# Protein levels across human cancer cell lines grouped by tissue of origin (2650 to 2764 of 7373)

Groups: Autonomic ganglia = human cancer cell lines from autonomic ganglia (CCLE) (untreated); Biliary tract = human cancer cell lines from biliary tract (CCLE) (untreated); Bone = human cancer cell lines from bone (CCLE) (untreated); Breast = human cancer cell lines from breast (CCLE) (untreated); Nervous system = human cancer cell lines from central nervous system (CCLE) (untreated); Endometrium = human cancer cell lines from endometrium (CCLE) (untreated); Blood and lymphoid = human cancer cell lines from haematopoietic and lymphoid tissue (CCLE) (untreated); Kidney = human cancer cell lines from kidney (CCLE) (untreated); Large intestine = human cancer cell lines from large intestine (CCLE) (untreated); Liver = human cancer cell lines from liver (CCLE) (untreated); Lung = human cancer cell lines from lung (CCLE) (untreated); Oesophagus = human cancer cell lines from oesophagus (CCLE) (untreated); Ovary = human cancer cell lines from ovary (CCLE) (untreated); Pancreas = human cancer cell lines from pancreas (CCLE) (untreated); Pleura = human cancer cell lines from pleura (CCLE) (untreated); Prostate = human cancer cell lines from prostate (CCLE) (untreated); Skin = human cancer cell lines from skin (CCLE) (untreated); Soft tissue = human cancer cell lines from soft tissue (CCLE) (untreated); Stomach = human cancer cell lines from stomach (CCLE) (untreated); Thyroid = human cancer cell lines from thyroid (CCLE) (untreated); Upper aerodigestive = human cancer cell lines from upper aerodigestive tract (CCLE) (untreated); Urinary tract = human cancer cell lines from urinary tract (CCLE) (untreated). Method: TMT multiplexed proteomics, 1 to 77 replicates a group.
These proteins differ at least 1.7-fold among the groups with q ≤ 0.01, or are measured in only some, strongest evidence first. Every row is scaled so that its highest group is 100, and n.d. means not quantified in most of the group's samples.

| gene | protein name | Autonomic ganglia | Biliary tract | Bone | Breast | Nervous system | Endometrium | Blood and lymphoid | Kidney | Large intestine | Liver | Lung | Oesophagus | Ovary | Pancreas | Pleura | Prostate | Skin | Soft tissue | Stomach | Thyroid | Upper aerodigestive | Urinary tract |
| --- | --- | --- | --- | --- | --- | --- | --- | --- | --- | --- | --- | --- | --- | --- | --- | --- | --- | --- | --- | --- | --- | --- | --- |
| PAFAH1B3 | Platelet-activating factor acetylhydrolase IB subunit alpha1 | 69 | 37 | 58 | 74 | 36 | 68 | 100 | 50 | 64 | 57 | 60 | 47 | 43 | 44 | 37 | 76 | 50 | 56 | 55 | 47 | 29 | 56 |
| ACAP2 | Arf-GAP with coiled-coil, ANK repeat and PH domain-containing protein 2 | 37 | 52 | 35 | 56 | 51 | 47 | 91 | 67 | 65 | 42 | 52 | 50 | 54 | 47 | 88 | 39 | 73 | 45 | 55 | 100 | 44 | 46 |
| TIMP1 | Metalloproteinase inhibitor 1 | 77 | 24 | 81 | 32 | 88 | 37 | 18 | 29 | 42 | 21 | 33 | 23 | 31 | 65 | 52 | 29 | 53 | 30 | 59 | 100 | 42 | 50 |
| L2HGDH | L-2-hydroxyglutarate dehydrogenase, mitochondrial | 66 | 42 | 100 | 65 | 43 | 78 | 43 | 29 | 70 | 58 | 64 | 76 | 60 | 59 | 42 | 68 | 45 | 51 | 68 | 47 | 81 | 49 |
| AKR1D1 | Aldo-keto reductase family 1 member D1 | 18 | 100 | 13 | 15 | 27 | 12 | 13 | 42 | 17 | 46 | 17 | 31 | 13 | 22 | 12 | 14 | 11 | 13 | 15 | 14 | 17 | 15 |
| ARID1A | AT-rich interactive domain-containing protein 1A | 57 | 66 | 100 | 45 | 45 | 22 | 63 | 31 | 46 | 47 | 53 | 53 | 43 | 42 | 39 | 53 | 42 | 44 | 38 | 34 | 64 | 46 |
| SSH2 | Protein phosphatase Slingshot homolog 2 | 43 | 69 | 65 | 64 | 53 | 76 | 100 | 67 | 63 | n.d. | 54 | 59 | 55 | 45 | 44 | 62 | 64 | 64 | 60 | 28 | 56 | 62 |
| ATP6V1B2 | V-type proton ATPase subunit B, brain isoform | 60 | 81 | 69 | 45 | 71 | 60 | 58 | 54 | 51 | 48 | 55 | 49 | 49 | 43 | 55 | 74 | 100 | 60 | 49 | 50 | 52 | 45 |
| CBR4 | 3-oxoacyl-[acyl-carrier-protein] reductase | 31 | 28 | 24 | 22 | 12 | 29 | 19 | 18 | 31 | 24 | 25 | 30 | 21 | 29 | 11 | 100 | 19 | 28 | 22 | 10 | 26 | 17 |
| ECI1 | Enoyl-CoA delta isomerase 1, mitochondrial | 39 | 67 | 46 | 60 | 37 | 100 | 39 | 74 | 70 | 72 | 62 | 78 | 97 | 68 | 44 | 50 | 36 | 50 | 55 | 43 | 61 | 45 |
| GSTO1 | Glutathione S-transferase omega-1 | 72 | 29 | 41 | 35 | 44 | 36 | 58 | 60 | 49 | 54 | 40 | 31 | 40 | 49 | 87 | 32 | 100 | 33 | 47 | 87 | 29 | 37 |
| VILL | Villin-like protein | 58 | 16 | n.d. | 21 | 19 | 18 | 26 | n.d. | 80 | 17 | 17 | 19 | 23 | 80 | 18 | n.d. | n.d. | 14 | 100 | 17 | 16 | 21 |
| OSTM1 | Osteopetrosis-associated transmembrane protein 1 | 69 | 55 | 61 | 47 | 100 | 53 | 51 | 74 | 37 | 43 | 52 | 43 | 43 | 56 | 66 | 48 | 93 | 60 | 46 | 39 | 59 | 69 |
| DENND4B | DENN domain-containing protein 4B | n.d. | 35 | 44 | n.d. | 47 | 28 | 100 | n.d. | n.d. | n.d. | n.d. | n.d. | 49 | 45 | n.d. | n.d. | n.d. | 44 | 44 | 77 | 43 | 37 |
| ANKRD13D | Ankyrin repeat domain-containing protein 13D | 30 | n.d. | 36 | 59 | 45 | 26 | 47 | 57 | 24 | 28 | 31 | 36 | 26 | 28 | 100 | 56 | 34 | 36 | 25 | 39 | 40 | 34 |
| TMOD1 | Tropomodulin-1 | 100 | 22 | 15 | 27 | 37 | 36 | 23 | 21 | 21 | 25 | 24 | 19 | 52 | 22 | 14 | 27 | 20 | 17 | 22 | 23 | 19 | 19 |
| TTC28 | Tetratricopeptide repeat protein 28 | 54 | n.d. | 49 | 22 | 34 | 45 | 32 | 39 | 14 | 53 | 33 | 17 | 35 | 16 | 46 | 24 | 33 | 60 | 21 | 100 | 19 | 21 |
| POU2F2 | POU domain protein | 30 | 12 | 11 | n.d. | 9 | 8 | 100 | n.d. | n.d. | n.d. | n.d. | n.d. | n.d. | n.d. | 63 | n.d. | n.d. | 11 | n.d. | 89 | n.d. | n.d. |
| ABCA3 | Phospholipid-transporting ATPase ABCA3 | n.d. | 100 | 19 | 35 | 24 | 25 | 31 | 42 | 29 | 24 | 31 | 22 | 32 | 36 | 39 | 35 | 18 | 25 | 36 | 11 | 20 | 21 |
| DENND3 | DENN domain-containing protein 3 | n.d. | n.d. | 13 | n.d. | 15 | 12 | 32 | n.d. | n.d. | n.d. | 17 | 15 | 13 | 23 | 100 | 25 | n.d. | 11 | 14 | 15 | 21 | n.d. |
| PRORP | Mitochondrial ribonuclease P catalytic subunit | 41 | 100 | 31 | 37 | 28 | 37 | 23 | 27 | 34 | 38 | 38 | 43 | 37 | 39 | 49 | 36 | 32 | 41 | 30 | 44 | 62 | 34 |
| SLC16A7 | Monocarboxylate transporter 2 | 9 | 100 | 17 | 19 | 27 | 10 | 18 | 40 | 12 | 34 | 23 | 30 | 22 | 43 | 48 | 15 | 19 | 10 | 10 | 42 | 25 | 32 |
| PPM1B | Protein phosphatase 1B | 55 | 45 | 59 | 56 | 34 | 52 | 100 | 59 | 55 | 58 | 53 | 48 | 60 | 56 | 64 | 41 | 53 | 48 | 62 | 38 | 39 | 49 |
| RHOG | Rho-related GTP-binding protein RhoG | 100 | 63 | 50 | 57 | 69 | 47 | 98 | 85 | 61 | 65 | 56 | 53 | 64 | 79 | 63 | 36 | 58 | 50 | 65 | 84 | 86 | 76 |
| CORO1C | Coronin-1C | 49 | 92 | 42 | 34 | 58 | 56 | 37 | 100 | 37 | 60 | 47 | 56 | 41 | 53 | 89 | 29 | 51 | 52 | 36 | 73 | 65 | 59 |
| SEC22B | Vesicle-trafficking protein SEC22b | 37 | 69 | 58 | 45 | 91 | 43 | 36 | 53 | 37 | 40 | 43 | 32 | 57 | 43 | 86 | 44 | 49 | 43 | 44 | 100 | 44 | 40 |
| EPS15 | Epidermal growth factor receptor substrate 15 | 49 | 42 | 58 | 60 | 51 | 47 | 100 | 56 | 59 | 45 | 50 | 54 | 59 | 59 | 61 | 61 | 65 | 45 | 53 | 60 | 54 | 56 |
| DENND2D | DENN domain-containing protein 2D | n.d. | n.d. | 15 | 46 | n.d. | n.d. | n.d. | n.d. | 100 | n.d. | 53 | 41 | n.d. | n.d. | n.d. | n.d. | n.d. | 13 | n.d. | n.d. | 58 | n.d. |
| ARHGAP5 | Rho GTPase-activating protein 5 | 42 | 57 | 30 | 49 | 40 | 47 | 34 | 46 | 58 | 43 | 46 | 46 | 49 | 46 | 52 | 48 | 63 | 65 | 47 | 100 | 48 | 39 |
| STT3B | Dolichyl-diphosphooligosaccharide--protein glycosyltransferase subunit STT3B | 25 | 76 | 43 | 74 | 93 | 62 | 37 | 56 | 66 | 65 | 55 | 47 | 65 | 61 | 67 | 52 | 65 | 82 | 62 | 100 | 57 | 62 |
| TMEM63B | Mechanosensitive cation channel TMEM63B | n.d. | 100 | 52 | 64 | 63 | 52 | 33 | 67 | 47 | 58 | 57 | 50 | 54 | 59 | 40 | 62 | 59 | 53 | 66 | 87 | 61 | 64 |
| TRAPPC6A | Trafficking protein particle complex subunit 6A | 43 | 59 | 58 | 75 | 56 | 62 | 100 | 70 | 90 | 47 | 58 | 46 | 56 | 58 | 55 | 81 | 68 | 65 | 63 | 29 | 40 | 44 |
| ACADVL | Very long-chain specific acyl-CoA dehydrogenase, mitochondrial | 18 | 100 | 26 | 33 | 43 | 26 | 16 | 34 | 30 | 35 | 32 | 32 | 34 | 37 | 35 | 44 | 26 | 30 | 47 | 43 | 26 | 29 |
| UBQLN3 | Ubiquilin-3 | n.d. | n.d. | 83 | 71 | 38 | 74 | 100 | 40 | 62 | 62 | 61 | 67 | 61 | 45 | 24 | 87 | 53 | 62 | 57 | 23 | 36 | 56 |
| MYO5C | Unconventional myosin-Vc | 25 | 73 | 73 | 79 | 54 | 55 | 31 | 35 | 91 | 63 | 59 | 36 | 60 | 72 | 36 | 91 | 31 | 39 | 100 | 81 | 49 | 54 |
| ELOVL1 | Very long chain fatty acid elongase 1 | 48 | 55 | 52 | 55 | 79 | 37 | 29 | 60 | 41 | 45 | 52 | 57 | 72 | 64 | 100 | 48 | 57 | 61 | 83 | 76 | 95 | 81 |
| ARHGAP31 | Rho GTPase-activating protein 31 | 99 | n.d. | 100 | 21 | 87 | 23 | 30 | 45 | 31 | 23 | 37 | 15 | 33 | 19 | 55 | 12 | 67 | 30 | n.d. | 42 | 23 | 35 |
| HOXD13 | Homeobox protein Hox-D13 | n.d. | n.d. | 100 | n.d. | n.d. | n.d. | n.d. | n.d. | n.d. | n.d. | n.d. | n.d. | n.d. | n.d. | 6 | n.d. | n.d. | n.d. | n.d. | n.d. | n.d. | n.d. |
| ARL6IP5 | PRA1 family protein 3 | 68 | 84 | 37 | 72 | 95 | 57 | 35 | 78 | 57 | 48 | 64 | 46 | 64 | 73 | 60 | 68 | 79 | 60 | 55 | 100 | 73 | 66 |
| EPHA5 | Ephrin type-A receptor 5 | 23 | 54 | 100 | 40 | 67 | 38 | 20 | 44 | 38 | 35 | 37 | 48 | 33 | 40 | 30 | 40 | 37 | 48 | 41 | 36 | 38 | 36 |
| JAK1 | Tyrosine-protein kinase JAK1 | 29 | 100 | 43 | 36 | 58 | 26 | 32 | 91 | 38 | 45 | 36 | 26 | 36 | 38 | 92 | 23 | 33 | 35 | 48 | 78 | 39 | 40 |
| STING1 | Stimulator of interferon genes protein | 23 | 11 | 38 | 33 | 36 | 20 | 43 | 41 | 55 | 14 | 22 | 36 | 100 | 87 | 43 | 17 | 47 | 23 | 13 | 26 | 78 | 32 |
| OLFML2A | Olfactomedin-like protein 2A | 82 | 9 | 33 | n.d. | 63 | 11 | 9 | n.d. | n.d. | n.d. | n.d. | 31 | n.d. | n.d. | n.d. | n.d. | n.d. | 46 | n.d. | n.d. | 100 | 53 |
| COL8A1 | Collagen alpha-1(VIII) chain | n.d. | 10 | 10 | n.d. | 44 | 7 | 6 | n.d. | n.d. | n.d. | 9 | 9 | 9 | 9 | 42 | 6 | n.d. | 6 | 8 | 100 | 8 | 11 |
| CENPC | Centromere protein C | 57 | 41 | 67 | 56 | 44 | 48 | 100 | 45 | 57 | 56 | 59 | 60 | 61 | 56 | 42 | 53 | 54 | 44 | 56 | 47 | 56 | 60 |
| HSPA1A |  | 67 | 68 | 49 | 83 | 38 | 35 | 35 | 53 | 54 | 52 | 57 | 100 | 48 | 75 | 49 | 62 | 41 | 36 | 55 | 31 | 73 | 52 |
| GALNT2 | Polypeptide N-acetylgalactosaminyltransferase 2 | 45 | 100 | 24 | 44 | 67 | 29 | 29 | 67 | 28 | 54 | 46 | 50 | 44 | 50 | 41 | 29 | 64 | 53 | 46 | 47 | 84 | 41 |
| CSRP1 | Cysteine and glycine-rich protein 1 | 20 | 11 | 47 | 39 | 50 | 22 | 24 | 39 | 21 | 29 | 31 | 16 | 29 | 16 | 42 | 25 | 47 | 36 | 24 | 100 | 18 | 32 |
| FHOD1 | FH1/FH2 domain-containing protein 1 | 100 | 82 | 39 | 53 | 69 | 25 | 57 | 50 | 31 | 31 | 43 | 35 | 38 | 32 | 81 | 42 | 53 | 47 | 32 | 67 | 35 | 41 |
| UBE3C | Ubiquitin-protein ligase E3C | 35 | 72 | 37 | 71 | 100 | 49 | 46 | 93 | 75 | 56 | 63 | 45 | 58 | 53 | 82 | 66 | 95 | 65 | 83 | 82 | 52 | 50 |
| PGRMC2 | Membrane-associated progesterone receptor component 2 | 86 | 83 | 73 | 76 | 79 | 92 | 40 | 100 | 49 | 70 | 71 | 58 | 74 | 52 | 55 | 66 | 54 | 57 | 72 | 58 | 71 | 72 |
| GALK2 | N-acetylgalactosamine kinase | 46 | 62 | 34 | 72 | 68 | 44 | 100 | 78 | 91 | 60 | 62 | 58 | 44 | 68 | 52 | 68 | 71 | 58 | 53 | 87 | 46 | 58 |
| COL3A1 | Collagen alpha-1(III) chain | 58 | 17 | 100 | 18 | 39 | 17 | 14 | 14 | 14 | 20 | 17 | 16 | 17 | 16 | 19 | 14 | 17 | 51 | 15 | 22 | 13 | 25 |
| MLLT10 | Protein AF-10 | 81 | 33 | 75 | 45 | 37 | 72 | 100 | 40 | 46 | 54 | 51 | 49 | 54 | 52 | 26 | 38 | 43 | 52 | 50 | 27 | 52 | 48 |
| NAPRT | Nicotinate phosphoribosyltransferase | 68 | 42 | 39 | 55 | 22 | 34 | 54 | 35 | 69 | 39 | 41 | 40 | 42 | 86 | 48 | 100 | 51 | 15 | 74 | 42 | 46 | 44 |
| ANKFY1 | Rabankyrin-5 | 28 | 82 | 57 | 70 | 95 | 77 | 46 | 77 | 66 | 63 | 65 | 63 | 67 | 64 | 100 | 65 | 76 | 81 | 72 | 93 | 58 | 67 |
| COLGALT2 | Procollagen galactosyltransferase 2 | 40 | 38 | 84 | 48 | 97 | 48 | 26 | 49 | 31 | 43 | 38 | 46 | 37 | 44 | 28 | 33 | 57 | 66 | 46 | 100 | 51 | 49 |
| DPYSL4 | Dihydropyrimidinase-related protein 4 | 57 | n.d. | 100 | 24 | 51 | 24 | 16 | n.d. | 14 | n.d. | 21 | 16 | 24 | 20 | 10 | 81 | n.d. | 29 | 12 | n.d. | 16 | 15 |
| CPE | Carboxypeptidase E | 25 | 59 | 17 | 20 | 17 | 12 | 8 | 9 | 9 | 14 | 20 | 14 | 16 | 12 | 13 | 100 | n.d. | 18 | 10 | 10 | 12 | 8 |
| ZDHHC13 | Palmitoyltransferase ZDHHC13 | 20 | 50 | 34 | 46 | 72 | 53 | 29 | 50 | 59 | 41 | 47 | 66 | 58 | 73 | 97 | 46 | 43 | 43 | 46 | 78 | 100 | 62 |
| UBA6 | Ubiquitin-like modifier-activating enzyme 6 | 47 | 33 | 50 | 58 | 42 | 45 | 81 | 100 | 60 | 47 | 50 | 47 | 44 | 39 | 75 | 43 | 55 | 56 | 66 | 59 | 44 | 47 |
| SERINC3 | Serine incorporator 3 | 29 | 76 | 24 | 42 | 75 | 34 | 30 | 60 | 40 | 43 | 43 | 37 | 44 | 64 | 100 | 45 | 44 | 32 | 47 | 79 | 59 | 49 |
| B3GAT3 | Galactosylgalactosylxylosylprotein 3-beta-glucuronosyltransferase 3 | 100 | 52 | 46 | 42 | 62 | 54 | 33 | 39 | 35 | 52 | 49 | 34 | 48 | 32 | 41 | 48 | 50 | 56 | 32 | 38 | 36 | 45 |
| ENTPD6 | Ectonucleoside triphosphate diphosphohydrolase 6 | 31 | 100 | 59 | 50 | 70 | 47 | 25 | 39 | 50 | 41 | 41 | 39 | 40 | 59 | 93 | 50 | 55 | 73 | 80 | 61 | 62 | 64 |
| R3HCC1L | Coiled-coil domain-containing protein R3HCC1L | 46 | n.d. | 59 | 42 | 43 | 41 | 100 | 48 | 46 | 43 | 46 | 46 | 45 | 43 | 46 | 37 | 55 | 47 | 59 | 28 | 43 | 46 |
| PLCG1 | 1-phosphatidylinositol 4,5-bisphosphate phosphodiesterase gamma-1 | 57 | 43 | 79 | 58 | 76 | 43 | 65 | 67 | 38 | 59 | 49 | 38 | 55 | 33 | 79 | 30 | 85 | 100 | 43 | 93 | 36 | 58 |
| ZNF326 | DBIRD complex subunit ZNF326 | 54 | 40 | 100 | 44 | 51 | 84 | 36 | 35 | 44 | 53 | 49 | 76 | 52 | 56 | 54 | 64 | 48 | 80 | 39 | 39 | 77 | 60 |
| DNAJC13 | DnaJ homolog subfamily C member 13 | 42 | 100 | 51 | 52 | 85 | 39 | 45 | 81 | 52 | 54 | 55 | 52 | 65 | 66 | 84 | 37 | 72 | 69 | 62 | 81 | 62 | 61 |
| PRKAR1A | cAMP-dependent protein kinase type I-alpha regulatory subunit | 45 | 25 | 31 | 41 | 61 | 44 | 41 | 46 | 25 | 42 | 35 | 26 | 35 | 37 | 100 | 53 | 54 | 40 | 24 | 59 | 28 | 38 |
| TAGLN3 | Transgelin-3 | n.d. | n.d. | 4 | 8 | 21 | 6 | 5 | 9 | 5 | n.d. | n.d. | 5 | n.d. | 5 | 6 | 4 | 5 | 11 | n.d. | 100 | n.d. | n.d. |
| ASGR2 | Asialoglycoprotein receptor 2 | n.d. | n.d. | n.d. | n.d. | n.d. | n.d. | n.d. | n.d. | n.d. | 100 | n.d. | n.d. | n.d. | n.d. | 8 | n.d. | n.d. | n.d. | n.d. | n.d. | n.d. | n.d. |
| CCN2 | CCN family member 2 | 8 | 30 | 32 | 17 | 73 | 20 | 10 | 17 | 17 | 50 | 20 | 17 | 47 | 20 | 45 | 14 | 23 | 14 | 22 | 100 | 17 | 28 |
| HGFAC | Hepatocyte growth factor activator serine protease | 19 | 38 | 36 | 35 | 26 | 62 | 47 | 33 | 38 | 30 | 40 | 100 | 67 | 30 | 39 | 48 | 23 | 54 | 55 | 40 | 68 | 34 |
| RRP15 | RRP15-like protein | 100 | 52 | 62 | 52 | 33 | 59 | 89 | 42 | 59 | 56 | 53 | 64 | 51 | 46 | 41 | 74 | 58 | 54 | 49 | 30 | 65 | 46 |
| TRMT61B | tRNA (adenine(58)-N(1))-methyltransferase, mitochondrial | 80 | 100 | 60 | 46 | 51 | 96 | 35 | 55 | 61 | 73 | 65 | 78 | 64 | 63 | 72 | 89 | 54 | 65 | 49 | 53 | 60 | 60 |
| SRI | Sorcin | 47 | 38 | 36 | 40 | 44 | 35 | 100 | 76 | 63 | 39 | 45 | 40 | 47 | 54 | 44 | 50 | 68 | 49 | 48 | 44 | 35 | 48 |
| DIAPH1 | Protein diaphanous homolog 1 | 33 | 48 | 32 | 68 | 54 | 37 | 100 | 68 | 68 | 52 | 56 | 62 | 60 | 55 | 79 | 45 | 51 | 38 | 78 | 76 | 62 | 55 |
| SUGT1 | Protein SGT1 homolog | 62 | 29 | 82 | 53 | 45 | 65 | 100 | 76 | 72 | 50 | 56 | 61 | 60 | 55 | 49 | 51 | 62 | 67 | 66 | 46 | 56 | 69 |
| ASF1B | Histone chaperone ASF1B | 38 | 29 | 59 | 63 | 40 | 85 | 100 | 41 | 66 | 43 | 46 | 47 | 45 | 46 | 16 | 67 | 41 | 51 | 44 | 25 | 39 | 61 |
| SERINC1 | Serine incorporator 1 | 50 | 66 | 48 | 54 | 81 | 50 | 27 | 73 | 49 | 59 | 55 | 39 | 55 | 69 | 100 | 45 | 57 | 51 | 48 | 58 | 51 | 58 |
| WDHD1 | WD repeat and HMG-box DNA-binding protein 1 | 58 | 29 | 73 | 54 | 52 | 63 | 71 | 40 | 52 | 48 | 68 | 100 | 67 | 56 | 40 | 63 | 54 | 71 | 50 | 59 | 84 | 75 |
| CDCA2 | Cell division cycle-associated protein 2 | 73 | 32 | 89 | 47 | 49 | 66 | 88 | 29 | 57 | 55 | 56 | 100 | 61 | 47 | 21 | 60 | 50 | 59 | 48 | 39 | 65 | 73 |
| DDX60 | Probable ATP-dependent RNA helicase DDX60 | 27 | 35 | 20 | 43 | 51 | 23 | 31 | 75 | 34 | 31 | 35 | 42 | 35 | 88 | 76 | 28 | 40 | 34 | 52 | 42 | 100 | 59 |
| SPTLC1 | Serine palmitoyltransferase 1 | 47 | 93 | 53 | 72 | 75 | 64 | 42 | 84 | 67 | 70 | 64 | 72 | 65 | 89 | 71 | 53 | 52 | 73 | 76 | 100 | 92 | 71 |
| RNASEL | 2-5A-dependent ribonuclease | n.d. | n.d. | 48 | 77 | 68 | 36 | 100 | 84 | 62 | 41 | 49 | 61 | 41 | 46 | 35 | 42 | 70 | 19 | 55 | 59 | 53 | 65 |
| ALDH6A1 | Methylmalonate-semialdehyde/malonate-semialdehyde dehydrogenase [acylating], mitochondrial | 31 | 47 | 32 | 38 | 26 | 52 | 25 | 14 | 31 | 34 | 26 | 25 | 40 | 32 | 15 | 100 | 19 | 26 | 26 | 24 | 27 | 16 |
| SERGEF | Secretion-regulating guanine nucleotide exchange factor | 61 | 27 | 60 | 40 | 51 | 47 | 100 | 38 | 56 | 36 | 54 | 43 | 42 | 39 | 68 | 58 | 72 | 43 | 41 | 66 | 49 | 57 |
| SCAMP1 | Secretory carrier-associated membrane protein 1 | 65 | 72 | 46 | 59 | 78 | 67 | 33 | 59 | 49 | 54 | 55 | 43 | 54 | 63 | 100 | 73 | 49 | 60 | 57 | 62 | 57 | 56 |
| PPAT | Amidophosphoribosyltransferase | 71 | 33 | 68 | 63 | 47 | 72 | 100 | 71 | 68 | 59 | 65 | 50 | 60 | 47 | 83 | 69 | 59 | 84 | 49 | 55 | 39 | 35 |
| MIS18A | Protein Mis18-alpha | 41 | 36 | 85 | 56 | 45 | 76 | 100 | 36 | 46 | 37 | 50 | 68 | 53 | 54 | 24 | 74 | 37 | 50 | 38 | 38 | 52 | 43 |
| PAF1 | RNA polymerase II-associated factor 1 homolog | 83 | 49 | 95 | 59 | 50 | 100 | 59 | 43 | 55 | 62 | 64 | 77 | 55 | 65 | 34 | 63 | 51 | 56 | 55 | 33 | 63 | 63 |
| DPF3 | Zinc finger protein DPF3 | n.d. | 15 | 63 | n.d. | 33 | 12 | 41 | n.d. | n.d. | 32 | n.d. | 17 | 21 | 11 | 44 | 17 | n.d. | 11 | 11 | 100 | 22 | 31 |
| KIDINS220 | Kinase D-interacting substrate of 220 kDa | 98 | 100 | 48 | 41 | 53 | 59 | 38 | 47 | 33 | 52 | 55 | 52 | 61 | 46 | 31 | 41 | 46 | 50 | 39 | 34 | 67 | 58 |
| MEF2D | Myocyte-specific enhancer factor 2D | 64 | 53 | 43 | 56 | 46 | 41 | 100 | 56 | 51 | 52 | 56 | 55 | 52 | 61 | 42 | 84 | 77 | 70 | 56 | 42 | 56 | 62 |
| CRBN | Protein cereblon | 30 | 34 | 37 | 59 | 52 | 36 | 58 | 41 | 53 | 40 | 42 | 33 | 43 | 40 | 68 | 38 | 42 | 48 | 46 | 100 | 22 | 43 |
| DHRS11 | Dehydrogenase/reductase SDR family member 11 | 54 | 33 | 29 | 62 | 49 | 37 | 100 | 48 | 80 | 43 | 51 | 44 | 32 | 56 | 37 | 53 | 66 | 57 | 51 | 44 | 31 | 47 |
| MICU1 | Calcium uptake protein 1, mitochondrial | 41 | 99 | 33 | 47 | 50 | 50 | 32 | 59 | 51 | 46 | 45 | 46 | 54 | 52 | 52 | 38 | 31 | 46 | 47 | 100 | 48 | 46 |
| MBD3 | Methyl-CpG-binding domain protein 3 | 97 | 65 | 100 | 56 | 47 | 89 | 92 | 30 | 57 | 60 | 58 | 66 | 70 | 63 | 26 | 78 | 62 | 80 | 48 | 23 | 58 | 69 |
| RAB11FIP2 | Rab11 family-interacting protein 2 | 100 | n.d. | 56 | 42 | 62 | 68 | 29 | 60 | 58 | 51 | 51 | 45 | 74 | 52 | 54 | 64 | 57 | 49 | 45 | 39 | 49 | 46 |
| CTSB | Cathepsin B | 45 | 45 | 30 | 28 | 59 | 30 | 22 | 33 | 28 | 46 | 35 | 30 | 38 | 43 | 91 | 22 | 64 | 28 | 27 | 100 | 55 | 38 |
| GEMIN2 | Gem-associated protein 2 | 57 | 88 | 80 | 74 | 48 | 71 | 100 | 45 | 61 | 76 | 77 | 84 | 65 | 53 | 43 | 63 | 53 | 68 | 66 | 56 | 72 | 70 |
| FAM120A | Constitutive coactivator of PPAR-gamma-like protein 1 | 35 | 51 | 32 | 54 | 63 | 43 | 40 | 73 | 62 | 43 | 51 | 55 | 53 | 58 | 85 | 45 | 52 | 51 | 55 | 100 | 70 | 48 |
| TAP2 | Antigen peptide transporter 2 | 23 | 65 | 32 | 75 | 86 | 29 | 45 | 79 | 48 | 34 | 54 | 42 | 39 | 65 | 44 | 17 | 48 | 48 | 65 | 64 | 100 | 59 |
| ASPSCR1 | Tether containing UBX domain for GLUT4 | 78 | 51 | 65 | 55 | 48 | 46 | 100 | 49 | 63 | 51 | 54 | 44 | 52 | 42 | 46 | 51 | 54 | 35 | 50 | 53 | 34 | 46 |
| GRB7 | Growth factor receptor-bound protein 7 | 23 | 100 | 21 | 40 | 19 | 43 | 32 | 39 | 62 | 41 | 31 | 62 | 43 | 55 | 19 | 76 | 25 | 21 | 60 | n.d. | 56 | 52 |
| LDLR | Low-density lipoprotein receptor | 33 | 65 | 55 | 38 | 55 | 47 | 22 | 42 | 35 | 46 | 45 | 56 | 45 | 68 | 100 | 49 | 31 | 51 | 58 | 30 | 62 | 33 |
| STARD3NL | STARD3 N-terminal-like protein | n.d. | n.d. | 51 | 43 | 92 | 53 | 32 | 100 | 47 | 48 | 52 | 49 | 49 | 48 | 60 | 60 | 58 | 51 | 42 | 42 | 67 | 41 |
| AGPAT4 | 1-acyl-sn-glycerol-3-phosphate acyltransferase delta | n.d. | 46 | 41 | 29 | 100 | 40 | 14 | 52 | 16 | n.d. | 23 | 21 | 36 | 25 | 32 | 24 | n.d. | 48 | 19 | 32 | 25 | 29 |
| IRF2BP2 | Interferon regulatory factor 2-binding protein 2 | 45 | 55 | 36 | 62 | 45 | 45 | 100 | 46 | 69 | 58 | 50 | 52 | 56 | 71 | 28 | 57 | 47 | 70 | 65 | 34 | 52 | 70 |
| HMGB3 | High mobility group protein B3 | 54 | 36 | 48 | 73 | 49 | 54 | 100 | 60 | 75 | 51 | 73 | 49 | 54 | 56 | 34 | 65 | 46 | 46 | 67 | 73 | 45 | 51 |
| HSD11B2 | 11-beta-hydroxysteroid dehydrogenase type 2 | 21 | 100 | 20 | 26 | 18 | 20 | 18 | 18 | 81 | 62 | 20 | 18 | 16 | 22 | 18 | 30 | 14 | 14 | 29 | 12 | 21 | 14 |
| USP4 | Ubiquitin carboxyl-terminal hydrolase 4 | 46 | 47 | 82 | 70 | 79 | 51 | 100 | 58 | 68 | 55 | 60 | 51 | 67 | 49 | 97 | 60 | 86 | 62 | 72 | 76 | 39 | 90 |
| SS18 | Protein SSXT | 51 | 37 | 100 | 45 | 37 | 38 | 84 | 39 | 41 | 38 | 42 | 49 | 37 | 38 | 31 | 52 | 37 | 43 | 41 | 32 | 43 | 49 |
| ELAVL4 | ELAV-like protein 4 | 100 | 16 | 26 | 14 | 14 | 13 | 12 | 10 | 11 | 12 | 15 | 18 | 13 | 11 | 7 | 19 | 11 | 13 | 10 | 14 | 22 | 23 |
| ETS1 | Protein C-ets-1 | 18 | 47 | 24 | 32 | 50 | 31 | 64 | 67 | 20 | 33 | 40 | 36 | 23 | 41 | 77 | 28 | 57 | 46 | 38 | 52 | 36 | 100 |